## Soluble proteins in raw wastewater at the inlets of ten Catalan treatment plants, sampled in December, April and July

Twenty-four-hour composite samples of untreated wastewater were collected at the inlets of ten municipal treatment plants in Catalonia, serving towns of very different sizes and with different livestock and food-processing industries. Solids were removed by centrifugation and 0.2 µm filtration, and the dissolved proteins were concentrated and identified by shotgun proteomics against a multi-species database. The proteins come mainly from human excreta (urine and faeces) and from blood and other residues of livestock such as pigs, cattle and chickens, plus rodents, plants and bacteria. The same plants were sampled in December, April and July, and each month is represented by the ten plants analysed separately.

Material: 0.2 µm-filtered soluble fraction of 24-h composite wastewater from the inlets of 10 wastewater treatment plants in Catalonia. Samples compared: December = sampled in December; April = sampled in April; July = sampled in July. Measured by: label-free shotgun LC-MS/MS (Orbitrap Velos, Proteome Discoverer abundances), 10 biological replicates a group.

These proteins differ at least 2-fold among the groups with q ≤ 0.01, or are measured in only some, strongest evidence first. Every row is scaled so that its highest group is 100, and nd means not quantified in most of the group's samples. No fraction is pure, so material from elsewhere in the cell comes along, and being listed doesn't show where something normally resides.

Alpha-1-antitrypsin (SERPINA1) from Sus scrofa: December = 62, April = 100, July = 3; Alpha-1-antichymotrypsin (SERPINA3) from Homo sapiens: December = 49, April = 100, July = 11; Serpin-Z1B (P93693) from Triticum aestivum: December = 70, April = 100, July = 12; Carboxypeptidase B (CPB1) from Homo sapiens: December = 49, April = 100, July = 17; NAD-specific glutamate dehydrogenase (gdh) from Clostridium symbiosum: December = 14, April = 9, July = 100; Triosephosphate isomerase (TPI1) from Sus scrofa: December = 24, April = 17, July = 100; Cystatin-A (CSTA) from Homo sapiens: December = 45, April = 100, July = 18; Chymotrypsin-like elastase family member 2A (CELA2A) from Homo sapiens: December = 50, April = 100, July = 28; Meprin A subunit alpha (MEP1A) from Homo sapiens: December = 28, April = 22, July = 100; Alpha-amylase 2B (AMY2B) from Homo sapiens: December = 34, April = 100, July = 17; Carboxypeptidase A1 (CPA1) from Homo sapiens: December = 36, April = 100, July = 25; Methanethiol oxidase (SELENBP1) from Homo sapiens: December = 87, April = 100, July = 24; Serpin B6 (SERPINB6) from Homo sapiens: December = 54, April = 100, July = 19; Hornerin (HRNR) from Homo sapiens: December = 36, April = 100, July = 8; Aspartic protease inhibitor 11 (P16348) from Solanum tuberosum: December = 55, April = 100, July = 34; Prostaglandin-H2 D-isomerase (PTGDS) from Pongo pygmaeus: December = 24, April = 56, July = 100; Ectonucleotide pyrophosphatase/phosphodiesterase family member 7 (ENPP7) from Homo sapiens: December = 100, April = 22, July = 48; Superoxide dismutase [Cu-Zn] (SOD1) from Homo sapiens: December = 100, April = 22, July = 52; Albumin (ALB) from Canis lupus: December = 100, April = 90, July = 30; Hemoglobin subunit alpha (HBA) from Sus scrofa: December = 28, April = 17, July = 100; L-lactate dehydrogenase A chain (LDHA) from Sus scrofa: December = 97, April = 17, July = 100.
Peptidyl-prolyl cis-trans isomerase A (PPIA) from Sus scrofa: December = 58, April = 26, July = 100; Serpin B12 (SERPINB12) from Homo sapiens: December = 44, April = 100, July = 20; Hemopexin (HPX) from Pongo abelii: December = 37, April = 100, July = 28; Aminopeptidase Ey (ANPEP) from Gallus gallus: December = 100, April = 38, July = 98; Creatine kinase M-type (CKM) from Sus scrofa: December = 80, April = 32, July = 100; CUB and zona pellucida-like domain-containing protein 1 (CUZD1) from Homo sapiens: December = 41, April = 100, July = 49; Serotransferrin (TF) from Sus scrofa: December = 76, April = 40, July = 100; Pantetheinase (VNN1) from Homo sapiens: December = 100, April = 66, July = 23; Serine protease inhibitor 2 (P58515) from Solanum tuberosum: December = 60, April = 100, July = 38; Leukocyte elastase inhibitor (SERPINB1) from Homo sapiens: December = 53, April = 100, July = 30; Alpha-amylase/trypsin inhibitor CMb (IAT2) from Hordeum vulgare: December = 100, April = 60, July = 29; 60 kDa heat shock protein, mitochondrial (HSPD1) from Homo sapiens: December = 26, April = 40, July = 100; Keratin, type II cytoskeletal 1 (KRT1) from Homo sapiens: December = 38, April = 100, July = 70; Ig lambda chain C region (P20763) from Gallus gallus: December = 93, April = 100, July = 25; Ubiquitin-ribosomal protein eS31 fusion protein (RpS27A) from Drosophila melanogaster: December = 100, April = 69, July = 32; Cadherin-related family member 2 (CDHR2) from Homo sapiens: December = 37, April = 37, July = 100; N(4)-(beta-N-acetylglucosaminyl)-L-asparaginase (AGA) from Homo sapiens: December = 100, April = 87, July = 35; Carboxypeptidase O (CPO) from Homo sapiens: December = 73, April = 100, July = 33; Meprin A subunit beta (MEP1B) from Homo sapiens: December = 48, April = 57, July = 100; Mucin-5AC (MUC5AC) from Homo sapiens: December = 55, April = 100, July = 42; Carbonic anhydrase 3 (CA3) from Sus scrofa: December = 64, April = 35, July = 100.
Haptoglobin (HP) from Sus scrofa: December = 69, April = 35, July = 100; Leukocyte elastase inhibitor (SERPINB1) from Sus scrofa: December = 91, April = 40, July = 100; Transthyretin (TTR) from Gallus gallus: December = 100, April = 47, July = 37; Immunoglobulin lambda constant 2 (IGLC2) from Homo sapiens: December = 76, April = 100, July = 48; Serotransferrin (TF) from Homo sapiens: December = 58, April = 44, July = 100; Immunoglobulin J chain (JCHAIN) from Homo sapiens: December = 66, April = 40, July = 100; Aminopeptidase N (ANPEP) from Homo sapiens: December = 83, April = 46, July = 100; Secreted and transmembrane protein 1 (SECTM1) from Homo sapiens: December = 60, April = 100, July = 48; Uromodulin (UMOD) from Homo sapiens: December = 44, April = 77, July = 100; Hemopexin (HPX) from Sus scrofa: December = 100, April = 52, July = 47; Immunoglobulin heavy variable 3-30 (IGHV3-30) from Homo sapiens: December = 49, April = 100, July = 51; Chymotrypsin-like elastase family member 3B (CELA3B) from Homo sapiens: December = 100, April = 99, July = 50.

Pancreatic digestive enzymes that reach sewage in faeces, including carboxypeptidases A1 and B, chymotrypsin-like elastase 2A, alpha-amylase 2B and CUZD1, peak in April, together with the protease inhibitors alpha-1-antitrypsin and alpha-1-antichymotrypsin. Blood and tissue proteins such as hemoglobin alpha, haptoglobin, triosephosphate isomerase and lactate dehydrogenase A are highest in July, whereas albumin is lowest then. Each month is represented by a single 24-hour collection per plant, so the differences may reflect the particular sampling days and industrial discharges rather than seasons, and one gene name can stand for proteins from several species.